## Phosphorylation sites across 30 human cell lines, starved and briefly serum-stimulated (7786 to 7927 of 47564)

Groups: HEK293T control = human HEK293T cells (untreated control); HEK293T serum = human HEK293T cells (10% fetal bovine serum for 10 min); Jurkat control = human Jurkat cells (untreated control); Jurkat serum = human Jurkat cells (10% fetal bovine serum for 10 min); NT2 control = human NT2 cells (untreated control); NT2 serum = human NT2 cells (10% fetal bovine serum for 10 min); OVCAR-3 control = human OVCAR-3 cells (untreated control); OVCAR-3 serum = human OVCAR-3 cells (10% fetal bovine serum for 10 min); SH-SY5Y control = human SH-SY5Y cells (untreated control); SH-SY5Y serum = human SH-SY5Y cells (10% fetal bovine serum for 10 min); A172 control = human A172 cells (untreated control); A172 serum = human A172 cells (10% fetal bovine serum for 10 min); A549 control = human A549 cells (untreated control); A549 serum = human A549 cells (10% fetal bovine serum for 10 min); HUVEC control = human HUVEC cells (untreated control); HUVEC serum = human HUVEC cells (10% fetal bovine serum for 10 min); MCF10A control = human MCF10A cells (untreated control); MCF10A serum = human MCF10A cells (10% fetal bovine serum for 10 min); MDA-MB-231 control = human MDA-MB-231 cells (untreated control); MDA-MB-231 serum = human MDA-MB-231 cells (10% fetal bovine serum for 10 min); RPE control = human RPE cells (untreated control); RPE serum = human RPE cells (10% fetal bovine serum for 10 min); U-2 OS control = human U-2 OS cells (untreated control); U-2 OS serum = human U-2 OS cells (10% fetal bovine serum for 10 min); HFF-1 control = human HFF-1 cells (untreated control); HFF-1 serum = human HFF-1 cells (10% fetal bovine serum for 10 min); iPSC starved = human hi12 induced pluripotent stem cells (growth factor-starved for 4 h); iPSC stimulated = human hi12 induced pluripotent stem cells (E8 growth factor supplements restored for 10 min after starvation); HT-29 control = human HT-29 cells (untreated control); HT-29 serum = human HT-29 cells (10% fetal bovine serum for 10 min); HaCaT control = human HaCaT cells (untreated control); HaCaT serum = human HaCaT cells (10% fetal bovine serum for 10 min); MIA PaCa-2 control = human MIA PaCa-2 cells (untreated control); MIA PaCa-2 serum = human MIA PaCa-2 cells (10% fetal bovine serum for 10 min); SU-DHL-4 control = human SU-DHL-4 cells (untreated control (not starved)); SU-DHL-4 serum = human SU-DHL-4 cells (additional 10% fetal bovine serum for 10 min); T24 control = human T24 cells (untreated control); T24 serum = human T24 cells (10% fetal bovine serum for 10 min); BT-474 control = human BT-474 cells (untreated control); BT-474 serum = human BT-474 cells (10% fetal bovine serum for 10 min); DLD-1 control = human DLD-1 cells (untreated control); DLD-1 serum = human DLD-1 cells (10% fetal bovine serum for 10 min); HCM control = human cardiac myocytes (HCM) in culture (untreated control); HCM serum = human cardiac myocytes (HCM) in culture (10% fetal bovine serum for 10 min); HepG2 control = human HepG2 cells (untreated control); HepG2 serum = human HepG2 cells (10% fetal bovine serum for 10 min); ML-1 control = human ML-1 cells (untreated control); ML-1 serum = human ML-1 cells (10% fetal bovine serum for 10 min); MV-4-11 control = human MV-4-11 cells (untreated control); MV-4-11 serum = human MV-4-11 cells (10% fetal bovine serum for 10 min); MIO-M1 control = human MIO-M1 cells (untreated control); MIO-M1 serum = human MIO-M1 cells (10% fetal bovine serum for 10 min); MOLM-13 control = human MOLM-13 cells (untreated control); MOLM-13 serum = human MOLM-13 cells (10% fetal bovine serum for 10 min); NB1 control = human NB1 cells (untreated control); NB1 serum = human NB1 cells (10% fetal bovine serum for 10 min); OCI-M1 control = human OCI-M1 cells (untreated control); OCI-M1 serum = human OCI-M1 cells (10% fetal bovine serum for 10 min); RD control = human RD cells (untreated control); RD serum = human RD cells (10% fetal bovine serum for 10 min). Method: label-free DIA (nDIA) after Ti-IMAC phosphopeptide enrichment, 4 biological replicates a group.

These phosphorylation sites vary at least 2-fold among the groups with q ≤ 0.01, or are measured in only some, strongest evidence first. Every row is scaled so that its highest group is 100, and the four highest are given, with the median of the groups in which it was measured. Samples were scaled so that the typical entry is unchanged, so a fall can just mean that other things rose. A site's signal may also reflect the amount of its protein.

Small integral membrane protein 1 (SMIM1 S17) [B2RUZ4]: OCI-M1 serum (100), OCI-M1 control (84), HepG2 control (49), HepG2 serum (47), median of 18 (5); Outer kinetochore KNL1 complex subunit KNL1 (KNL1 S60) [Q8NG31]: MDA-MB-231 serum (100), DLD-1 serum (90), MIO-M1 serum (80), SU-DHL-4 control (57), median of 56 (12); Actin-related protein 2/3 complex subunit 1B (ARPC1B S311) [O15143]: HCM control (100), HT-29 control (56), HFF-1 control (34), HCM serum (32), median of 50 (2); Thioredoxin reductase 3 (TXNRD3 S32) [Q86VQ6]: DLD-1 control (100), MCF10A control (85), T24 control (46), HepG2 control (39), median of 44 (16); NHS-like protein 3 (NHSL3 S906) [Q9P206]: HT-29 serum (100), MCF10A serum (93), HT-29 control (83), HaCaT serum (77), median of 38 (14); Synapsin-2 (SYN2 S425) [Q92777]: NB1 serum (100), NB1 control (94), NT2 control (13), NT2 serum (11), median of 16 (2); Histone-lysine N-methyltransferase ASH1L (ASH1L S179) [Q9NR48]: NB1 serum (100), MCF10A control (94), MCF10A serum (85), NB1 control (85), median of 56 (31); Pyridoxal-dependent decarboxylase domain-containing protein 1 (PDXDC1 T691) [Q6P996]: BT-474 serum (100), HepG2 serum (57), MIO-M1 serum (57), ML-1 serum (51), median of 58 (5).
Son of sevenless homolog 1 (SOS1 T1263) [Q07889]: SH-SY5Y serum (100), HepG2 serum (76), SH-SY5Y control (57), OCI-M1 serum (53), median of 36 (9); Serine/threonine-protein kinase haspin (HASPIN T97) [Q8TF76]: MDA-MB-231 control (100), DLD-1 control (70), BT-474 control (55), HEK293T control (51), median of 38 (18); Valine--tRNA ligase (VARS1 S301) [P26640]: NB1 serum (100), NB1 control (94), MCF10A control (92), MDA-MB-231 control (83), median of 42 (20); Neuroblast differentiation-associated protein AHNAK (AHNAK S4661) [Q09666]: HFF-1 serum (100), HFF-1 control (83), MIO-M1 serum (66), OVCAR-3 control (51), median of 32 (3); Protein FAM110B (FAM110B S305) [Q8TC76]: BT-474 control (100), BT-474 serum (86), MIO-M1 control (45), SH-SY5Y control (44), median of 20 (30); [F-actin]-monooxygenase MICAL1 (MICAL1 S767) [Q8TDZ2]: NB1 serum (100), HCM serum (91), NB1 control (90), MOLM-13 serum (82), median of 30 (12); M-phase inducer phosphatase 2 (CDC25B S238) [P30305]: BT-474 control (100), BT-474 serum (93), MIO-M1 control (70), T24 control (62), median of 48 (12); Myocardin-related transcription factor A (MRTFA S511) [Q969V6]: U-2 OS serum (100), ML-1 serum (88), MOLM-13 control (77), T24 serum (62), median of 50 (17).
Inactive tyrosine-protein kinase PEAK1 (PEAK1 S587) [Q9H792]: HFF-1 control (100), HUVEC control (71), MIO-M1 control (53), OVCAR-3 control (48), median of 46 (7); BTB/POZ domain-containing protein KCTD1 (KCTD1 S12) [Q719H9]: SH-SY5Y control (100), HaCaT control (79), SH-SY5Y serum (65), HaCaT serum (40), median of 58 (4); Bromodomain-containing protein 7 (BRD7 S621) [Q9NPI1]: U-2 OS serum (100), U-2 OS control (68), MOLM-13 serum (68), A172 serum (66), median of 58 (24); Rho guanine nucleotide exchange factor 2 (ARHGEF2 T679) [Q92974]: HCM serum (100), RD serum (70), MCF10A serum (67), RD control (60), median of 58 (11); Ras GTPase-activating-like protein IQGAP1 (IQGAP1 S1097) [P46940]: HFF-1 control (100), HFF-1 serum (91), MCF10A control (63), MCF10A serum (57), median of 60 (14); eIF5-mimic protein 2 (BZW1 S391) [Q7L1Q6]: HUVEC control (100), HUVEC serum (93), iPSC starved (86), DLD-1 serum (73), median of 60 (24); Neuroblast differentiation-associated protein AHNAK (AHNAK S1654) [Q09666]: MIO-M1 serum (100), HFF-1 serum (94), HFF-1 control (85), HCM serum (77), median of 54 (16); Heterogeneous nuclear ribonucleoprotein M (HNRNPM T665) [P52272]: MOLM-13 serum (100), MOLM-13 control (85), SU-DHL-4 control (65), SU-DHL-4 serum (59), median of 22 (4).
Structure-specific endonuclease subunit SLX4 (SLX4 S584) [Q8IY92]: MV-4-11 serum (100), MV-4-11 control (94), MOLM-13 control (74), SU-DHL-4 control (66), median of 60 (16); Endonuclease/exonuclease/phosphatase family domain-containing protein 1 (EEPD1 S160) [Q7L9B9]: SU-DHL-4 control (100), SU-DHL-4 serum (68), MIO-M1 control (18), NB1 control (17), median of 26 (3); Catenin delta-1 (CTNND1 T906) [O60716]: HaCaT control (100), HaCaT serum (93), HT-29 serum (66), HT-29 control (60), median of 46 (13); Serine/threonine-protein kinase MARK2 (MARK2 S571) [Q7KZI7]: ML-1 control (100), HFF-1 control (98), OVCAR-3 control (86), ML-1 serum (86), median of 58 (45); Centromere protein I (CENPI S520) [Q92674]: MOLM-13 control (100), MOLM-13 serum (44), MV-4-11 serum (44), MV-4-11 control (40), median of 50 (12); RelA-associated inhibitor (PPP1R13L S567) [Q8WUF5]: U-2 OS serum (100), MDA-MB-231 serum (86), U-2 OS control (77), MCF10A serum (77), median of 60 (11); Lamina-associated polypeptide 2, isoform alpha (TMPO T137) [P42166]: T24 control (100), OVCAR-3 control (60), RD serum (58), HaCaT serum (54), median of 44 (18); Inositol-trisphosphate 3-kinase C (ITPKC T336) [Q96DU7]: MCF10A serum (100), BT-474 serum (54), BT-474 control (46), MCF10A control (46), median of 56 (13).
Lymphocyte-specific protein 1 (LSP1 S193) [P33241]: MV-4-11 serum (100), MV-4-11 control (95), MOLM-13 serum (40), MOLM-13 control (37), median of 10 (<1); Protein scribble homolog (SCRIB S708) [Q14160]: HCM serum (100), HCM control (81), HFF-1 serum (44), HEK293T control (35), median of 56 (8); Ribosome biogenesis protein SLX9 homolog (SLX9 S203) [Q9NSI2]: iPSC stimulated (100), OCI-M1 control (99), OCI-M1 serum (92), iPSC starved (89), median of 52 (31); Protein Shroom2 (SHROOM2 S847) [Q13796]: BT-474 serum (100), BT-474 control (100), HUVEC control (72), HUVEC serum (53), median of 30 (8); Prelamin-A/C (LMNA S282) [P02545]: HFF-1 serum (100), HFF-1 control (100), HUVEC control (66), HUVEC serum (64), median of 44 (10); Retinoblastoma-associated protein (RB1 T373) [P06400]: MOLM-13 serum (100), MDA-MB-231 serum (98), Jurkat serum (95), MOLM-13 control (94), median of 60 (23); Solute carrier family 38 member 10 (SLC38A10 S802) [Q9HBR0]: HFF-1 control (100), HFF-1 serum (72), HCM serum (40), HCM control (35), median of 26 (3); WASH complex subunit 2A (WASHC2A S284) [Q641Q2]: T24 serum (100), MCF10A serum (82), DLD-1 serum (65), HCM serum (61), median of 60 (17).
Fas-activated serine/threonine kinase (FASTK S45) [Q14296]: NT2 control (100), HepG2 serum (97), HepG2 control (88), NT2 serum (84), median of 44 (16); Myocyte-specific enhancer factor 2C (MEF2C S240) [Q06413]: SU-DHL-4 control (100), SU-DHL-4 serum (97), MV-4-11 serum (60), MV-4-11 control (57), median of 36 (6); TANK-binding kinase 1-binding protein 1 (TBKBP1 S393) [A7MCY6]: ML-1 control (100), OCI-M1 serum (96), OCI-M1 control (91), HUVEC control (82), median of 44 (17); Arf-GAP with GTPase, ANK repeat and PH domain-containing protein 3 (AGAP3 S538) [Q96P47]: HT-29 control (100), HT-29 serum (82), SH-SY5Y control (66), SH-SY5Y serum (57), median of 56 (21); Erbin (ERBIN S872) [Q96RT1]: HFF-1 control (100), HFF-1 serum (68), HaCaT control (50), HaCaT serum (43), median of 60 (12); Centriolar coiled-coil protein of 110 kDa (CCP110 S516) [O43303]: Jurkat control (100), Jurkat serum (100), NB1 control (53), NB1 serum (45), median of 48 (15); Breast cancer anti-estrogen resistance protein 1 (BCAR1 Y249) [P56945]: DLD-1 control (100), ML-1 serum (96), HT-29 control (93), T24 serum (91), median of 52 (39); Dedicator of cytokinesis protein 6 (DOCK6 S1343) [Q96HP0]: HUVEC serum (100), HUVEC control (97), HCM control (17), BT-474 control (17), median of 58 (5).
Transcriptional activator MN1 (MN1 S1081) [Q10571]: RPE control (100), RPE serum (72), U-2 OS control (36), U-2 OS serum (32), median of 34 (6); Transcription factor HIVEP3 (HIVEP3 S830) [Q5T1R4]: SU-DHL-4 serum (100), SU-DHL-4 control (88), ML-1 control (37), RD control (25), median of 34 (7); TP53-binding protein 1 (TP53BP1 S294) [Q12888]: RPE serum (100), U-2 OS serum (74), RPE control (73), A172 serum (72), median of 60 (21); Engulfment and cell motility protein 2 (ELMO2 S503) [Q96JJ3]: HFF-1 control (100), HFF-1 serum (94), MOLM-13 serum (77), MOLM-13 control (70), median of 50 (19); Condensin complex subunit 3 (NCAPG S818) [Q9BPX3]: MDA-MB-231 control (100), MDA-MB-231 serum (90), SU-DHL-4 control (76), U-2 OS control (67), median of 48 (18); Drebrin-like protein (DBNL T291) [Q9UJU6]: HCM serum (100), HCM control (90), HFF-1 control (75), MIO-M1 serum (69), median of 58 (14); WW domain-binding protein 11 (WBP11 S181) [Q9Y2W2]: MIO-M1 serum (100), NT2 control (64), ML-1 serum (62), SH-SY5Y control (60), median of 56 (9); Transmembrane channel-like protein 6 (TMC6 S63) [Q7Z403]: SU-DHL-4 control (100), SU-DHL-4 serum (95), HT-29 control (88), HepG2 control (74), median of 22 (12).
Condensin complex subunit 2 (NCAPH S432) [Q15003]: Jurkat serum (100), MDA-MB-231 serum (95), U-2 OS serum (94), U-2 OS control (89), median of 56 (28); Histone acetyltransferase KAT7 (KAT7 S50) [O95251]: BT-474 serum (100), HT-29 serum (50), MV-4-11 serum (46), MV-4-11 control (43), median of 44 (6); Inactive rhomboid protein 2 (RHBDF2 S113) [Q6PJF5]: ML-1 serum (100), HCM serum (89), HUVEC serum (83), MCF10A serum (74), median of 56 (31); Serine/threonine-protein kinase D1 (PRKD1 S548) [Q15139]: HFF-1 serum (100), HCM serum (94), MIO-M1 serum (67), T24 control (31), median of 30 (7); DNA-binding protein inhibitor ID-2 (ID2 S14) [Q02363]: DLD-1 serum (100), MV-4-11 control (89), MV-4-11 serum (83), BT-474 serum (83), median of 50 (13); Protein KHNYN (KHNYN S291) [O15037]: HepG2 serum (100), ML-1 serum (61), HepG2 control (60), BT-474 serum (54), median of 48 (17); Rho GTPase-activating protein 28 (ARHGAP28 S636) [Q9P2N2]: MIO-M1 serum (100), HCM control (93), HCM serum (90), RD control (44), median of 24 (4); Microtubule-associated protein 4 (MAP4 S230) [P27816]: RPE control (100), U-2 OS serum (76), RPE serum (75), HUVEC serum (45), median of 40 (10).
NADPH--cytochrome P450 reductase (POR S63) [P16435]: HepG2 serum (100), A549 control (97), A549 serum (91), HepG2 control (88), median of 34 (7); Protein SET (SET S28) [Q01105]: HaCaT serum (100), iPSC stimulated (80), NT2 serum (70), MCF10A serum (44), median of 26 (8); Phospholipid-transporting ATPase IG (ATP11C S1116) [Q8NB49]: HepG2 serum (100), HepG2 control (67), MIO-M1 control (54), A549 control (48), median of 44 (10); Ankyrin repeat and LEM domain-containing protein 2 (ANKLE2 S807) [Q86XL3]: RPE serum (100), HCM serum (95), NB1 serum (82), MIO-M1 serum (82), median of 50 (22); Annexin A2 (ANXA2 S127) [P07355]: RPE control (100), A549 control (89), RPE serum (80), A549 serum (77), median of 54 (31); IST1 homolog (IST1 S307) [P53990]: HT-29 control (100), HT-29 serum (89), HCM serum (78), T24 control (64), median of 40 (11); Spectrin beta chain, non-erythrocytic 1 (SPTBN1 T2328) [Q01082]: HCM control (100), HCM serum (90), HFF-1 serum (50), RPE serum (48), median of 54 (22); Protein FAM83G (FAM83G S650) [A6ND36]: MDA-MB-231 serum (100), HaCaT serum (73), OVCAR-3 serum (64), MDA-MB-231 control (56), median of 50 (11).
PABIR family member 2 (PABIR2 S137) [Q7Z309]: T24 control (100), NB1 control (51), DLD-1 control (35), MIO-M1 control (33), median of 60 (6); MAPK regulated corepressor interacting protein 2 (MCRIP2 S82) [Q9BUT9]: MCF10A serum (100), ML-1 serum (82), ML-1 control (75), MV-4-11 control (64), median of 46 (16); Tripartite motif-containing protein 46 (TRIM46 S79) [Q7Z4K8]: NB1 serum (100), NB1 control (75), HFF-1 control (30), SH-SY5Y serum (25), median of 26 (9); Optineurin (OPTN S177) [Q96CV9]: MCF10A serum (100), HFF-1 control (88), HFF-1 serum (87), HUVEC serum (72), median of 54 (10); Protein NEDD1 (NEDD1 S468) [Q8NHV4]: A172 serum (100), U-2 OS control (88), MDA-MB-231 serum (86), MDA-MB-231 control (86), median of 56 (28); A-kinase anchor protein 12 (AKAP12 S806) [Q02952]: HCM serum (100), HCM control (98), HFF-1 serum (75), HFF-1 control (63), median of 40 (9); Sperm-associated antigen 7 (SPAG7 S158) [O75391]: OCI-M1 serum (100), OCI-M1 control (88), iPSC stimulated (67), iPSC starved (65), median of 58 (14); CLIP-associating protein 2 (CLASP2 S1029) [O75122]: U-2 OS serum (100), Jurkat serum (93), Jurkat control (91), OVCAR-3 serum (80), median of 58 (21).
Sorting nexin-3 (SNX3 S26) [O60493]: MIA PaCa-2 serum (100), MIA PaCa-2 control (85), A549 control (85), A172 serum (83), median of 30 (20); Acyl-CoA-binding protein (DBI Y29) [P07108]: SU-DHL-4 serum (100), SU-DHL-4 control (66), A549 control (43), MOLM-13 serum (35), median of 48 (7); Refilin-B (RFLNB S6) [Q8N5W9]: MV-4-11 control (100), MV-4-11 serum (98), HFF-1 serum (93), MIO-M1 serum (78), median of 48 (13); E3 ubiquitin-protein ligase NEDD4-like (NEDD4L S487) [Q96PU5]: MDA-MB-231 control (100), HT-29 control (37), HT-29 serum (32), T24 control (29), median of 28 (14); Actin-histidine N-methyltransferase (SETD3 S12) [Q86TU7]: HCM control (100), HCM serum (87), MV-4-11 control (17), MV-4-11 serum (16), median of 38 (4); Uracil-DNA glycosylase (UNG S23) [P13051]: NT2 control (100), NT2 serum (92), HEK293T serum (80), HEK293T control (76), median of 60 (29); Catenin delta-1 (CTNND1 S713) [O60716]: HUVEC control (100), HUVEC serum (98), HepG2 control (18), HepG2 serum (17), median of 50 (5); Oxysterol-binding protein-related protein 10 (OSBPL10 S201) [Q9BXB5]: HUVEC control (100), U-2 OS control (98), HepG2 control (88), OVCAR-3 control (76), median of 44 (21).
NGFI-A-binding protein 2 (NAB2 S162) [Q15742]: NB1 serum (100), ML-1 serum (95), ML-1 control (84), NB1 control (70), median of 58 (10); Thioredoxin-interacting protein (TXNIP S9) [Q9H3M7]: OCI-M1 serum (100), OCI-M1 control (93), MOLM-13 serum (35), MOLM-13 control (28), median of 22 (2); Neurobeachin-like protein 2 (NBEAL2 T2009) [Q6ZNJ1]: HT-29 control (100), HT-29 serum (88), HUVEC control (28), BT-474 control (28), median of 44 (3); Transcription regulator protein BACH2 (BACH2 S719) [Q9BYV9]: SU-DHL-4 control (100), SU-DHL-4 serum (94), SH-SY5Y serum (2), SH-SY5Y control (2), median of 18 (<1); 5'-3' DNA helicase ZGRF1 (ZGRF1 S793) [Q86YA3]: NB1 serum (100), NB1 control (86), MOLM-13 serum (76), MOLM-13 control (76), median of 54 (13); Neurabin-1 (PPP1R9A S371) [Q9ULJ8]: SH-SY5Y serum (100), SH-SY5Y control (89), OVCAR-3 serum (67), OVCAR-3 control (65), median of 28 (11); Zinc finger protein basonuclin-2 (BNC2 S403) [Q6ZN30]: HCM control (100), HCM serum (80), RPE control (74), RPE serum (64), median of 34 (13); Rho GTPase-activating protein 29 (ARHGAP29 S98) [Q52LW3]: HCM serum (100), OVCAR-3 control (91), HCM control (88), HUVEC serum (83), median of 46 (14).
Protein DEK (DEK S19) [P35659]: SU-DHL-4 serum (100), SU-DHL-4 control (73), iPSC stimulated (56), MOLM-13 serum (54), median of 30 (21); Proline/serine-rich coiled-coil protein 1 (PSRC1 S98) [Q6PGN9]: iPSC starved (100), iPSC stimulated (95), RD control (67), RD serum (58), median of 52 (13); Adenylate cyclase type 9 (ADCY9 S610) [O60503]: HFF-1 control (100), HFF-1 serum (42), HEK293T control (18), NB1 control (13), median of 40 (3); Tripartite motif-containing protein 2 (TRIM2 S424) [Q9C040]: NT2 control (100), NB1 control (76), NB1 serum (73), NT2 serum (66), median of 38 (8); Tensin-2 (TNS2 S941) [Q63HR2]: HFF-1 control (100), HUVEC control (86), HUVEC serum (79), HFF-1 serum (75), median of 44 (17); Golgi phosphoprotein 3-like (GOLPH3L S112) [Q9H4A5]: OCI-M1 serum (100), MOLM-13 serum (94), OCI-M1 control (88), MOLM-13 control (82), median of 32 (4); Heat shock 70 kDa protein 1A (HSPA1A S85) [P0DMV8]: T24 control (100), HEK293T serum (75), HEK293T control (64), HaCaT serum (63), median of 28 (18); Zinc finger protein 768 (ZNF768 S90 and/or S97) [Q9H5H4]: MIA PaCa-2 control (100), MIA PaCa-2 serum (73), SH-SY5Y serum (62), SH-SY5Y control (53), median of 58 (19).
Microtubule-associated protein tau (MAPT S519) [P10636]: NB1 control (100), NB1 serum (83), A172 control (47), A172 serum (46), median of 60 (4); Nonsense-mediated mRNA decay factor SMG8 (SMG8 S895) [Q8ND04]: iPSC starved (100), NT2 control (89), iPSC stimulated (84), MIO-M1 control (68), median of 56 (8); Genetic suppressor element 1 (GSE1 S186) [Q14687]: SH-SY5Y control (100), SH-SY5Y serum (83), OCI-M1 serum (65), OCI-M1 control (59), median of 34 (13); Microtubule-actin cross-linking factor 1, isoforms 1/2/3/4/5 (MACF1 S7292) [Q9UPN3]: iPSC starved (100), iPSC stimulated (88), T24 control (85), RD serum (73), median of 54 (26); GRB10-interacting GYF protein 2 (GIGYF2 S242) [Q6Y7W6]: OVCAR-3 serum (100), U-2 OS serum (32), OVCAR-3 control (27), HEK293T serum (20), median of 46 (6); Tyrosine-protein kinase BAZ1B (BAZ1B S361) [Q9UIG0]: Jurkat serum (100), Jurkat control (93), U-2 OS control (81), OCI-M1 control (81), median of 58 (24); Large neutral amino acids transporter small subunit 3 (SLC43A1 S267) [O75387]: HepG2 control (100), HepG2 serum (93), MOLM-13 serum (73), MOLM-13 control (68), median of 40 (8); Ubiquitin carboxyl-terminal hydrolase 20 (USP20 S112) [Q9Y2K6]: OCI-M1 control (100), OCI-M1 serum (91), Jurkat serum (63), BT-474 serum (57), median of 60 (15).
Nucleolar RNA helicase 2 (DDX21 S71) [Q9NR30]: HEK293T control (100), Jurkat control (82), iPSC starved (81), NT2 control (76), median of 58 (16); Nectin-2 (NECTIN2 T459) [Q92692]: RPE control (100), RPE serum (47), MIA PaCa-2 control (37), A172 control (34), median of 34 (12); WD repeat-containing protein 44 (WDR44 T219) [Q5JSH3]: NB1 control (100), MIO-M1 control (96), ML-1 control (84), NB1 serum (78), median of 60 (20); Sterile alpha motif domain-containing protein 11 (SAMD11 S171) [Q96NU1]: NB1 control (100), NB1 serum (83), ML-1 control (39), ML-1 serum (34), median of 12 (30); Partitioning defective 3 homolog B (PARD3B S100) [Q8TEW8]: HFF-1 control (100), HFF-1 serum (98), RPE control (28), RPE serum (27), median of 38 (4); Protein WWC3 (WWC3 T1033) [Q9ULE0]: HUVEC serum (100), HUVEC control (97), RPE control (74), MIO-M1 serum (71), median of 50 (27); Zinc finger protein 827 (ZNF827 S146) [Q17R98]: RPE control (100), NB1 serum (69), RPE serum (69), HFF-1 control (67), median of 46 (15); Nuclear receptor subfamily 4immunitygroup A member 1 (NR4A1 S205) [P22736]: BT-474 serum (100), BT-474 control (97), A549 serum (86), A549 control (65), median of 32 (6).
HEAT repeat-containing protein 6 (HEATR6 S9) [Q6AI08]: BT-474 control (100), BT-474 serum (96), HFF-1 serum (75), A172 serum (71), median of 56 (16); Merlin (NF2 S13) [P35240]: ML-1 serum (100), ML-1 control (98), HFF-1 control (87), HCM control (70), median of 56 (15); Fatty acid synthase (FASN T930) [P49327]: HepG2 serum (100), HepG2 control (98), MCF10A control (85), MCF10A serum (73), median of 38 (5); [F-actin]-monooxygenase MICAL3 (MICAL3 S1759) [Q7RTP6]: NB1 control (100), NB1 serum (58), OVCAR-3 control (30), SH-SY5Y control (23), median of 38 (5); Period circadian protein homolog 2 (PER2 S627) [O15055]: DLD-1 control (100), MOLM-13 control (100), DLD-1 serum (87), MOLM-13 serum (83), median of 60 (11); Activating molecule in BECN1-regulated autophagy protein 1 (AMBRA1 S639) [Q9C0C7]: NT2 control (100), NT2 serum (87), SH-SY5Y serum (56), SH-SY5Y control (52), median of 56 (15); MTOR-associated protein MEAK7 (MEAK7 S440) [Q6P9B6]: HCM control (100), RPE control (58), HCM serum (45), HFF-1 control (39), median of 42 (12); Disks large homolog 5 (DLG5 S841) [Q8TDM6]: RPE control (100), HFF-1 control (64), MCF10A control (55), RPE serum (42), median of 48 (13).
Mitogen-activated protein kinase kinase kinase 11 (MAP3K11 S789) [Q16584]: HUVEC control (100), HUVEC serum (99), BT-474 serum (54), BT-474 control (44), median of 60 (9); Mitogen-activated protein kinase kinase kinase 11 (MAP3K11 S793) [Q16584]: HUVEC control (100), HUVEC serum (99), BT-474 serum (54), BT-474 control (44), median of 60 (9); Sickle tail protein homolog (KIAA1217 S353) [Q5T5P2]: MCF10A serum (100), OVCAR-3 serum (52), HaCaT serum (39), HCM serum (37), median of 16 (<1); Cofilin-1 (CFL1 S108) [P23528]: RPE control (100), RPE serum (99), HUVEC serum (82), A172 serum (81), median of 60 (17); Transmembrane protein 237 (TMEM237 S49) [Q96Q45]: HCM control (100), HFF-1 control (78), HaCaT control (72), A172 control (71), median of 60 (31); Staphylococcal nuclease domain-containing protein 1 (SND1 T103) [Q7KZF4]: RD control (100), MIO-M1 control (98), MIO-M1 serum (98), RD serum (94), median of 52 (26); Interleukin-6 receptor subunit beta (IL6ST S839) [P40189]: HFF-1 serum (100), HCM serum (62), HUVEC control (50), HCM control (49), median of 18 (13); Cytoplasmic dynein 1 light intermediate chain 2 (DYNC1LI2 S205) [O43237]: ML-1 control (100), MCF10A control (91), HepG2 serum (86), HUVEC control (78), median of 50 (20).
Microtubule-associated protein 9 (MAP9 S636) [Q49MG5]: OVCAR-3 serum (100), HEK293T serum (61), HFF-1 serum (56), HFF-1 control (56), median of 36 (19); A-kinase anchor protein 1, mitochondrial (AKAP1 S445) [Q92667]: HEK293T control (100), HEK293T serum (65), OVCAR-3 control (53), Jurkat control (51), median of 42 (21); Serine/arginine-rich splicing factor 7 (SRSF7 S32) [Q16629]: HT-29 serum (100), HT-29 control (96), HepG2 control (30), RD serum (28), median of 40 (6); Zinc finger protein ZPR1 (ZPR1 S19) [O75312]: HaCaT control (100), MIO-M1 control (83), MCF10A control (69), HUVEC control (68), median of 48 (27); Large ribosomal subunit protein eL32 (RPL32 S62) [P62910]: MOLM-13 serum (100), MOLM-13 control (85), SU-DHL-4 control (32), SU-DHL-4 serum (19), median of 54 (1); Serine/arginine repetitive matrix protein 2 (SRRM2 S1083) [Q9UQ35]: SU-DHL-4 control (100), SU-DHL-4 serum (88), HaCaT control (69), MIA PaCa-2 serum (62), median of 60 (5).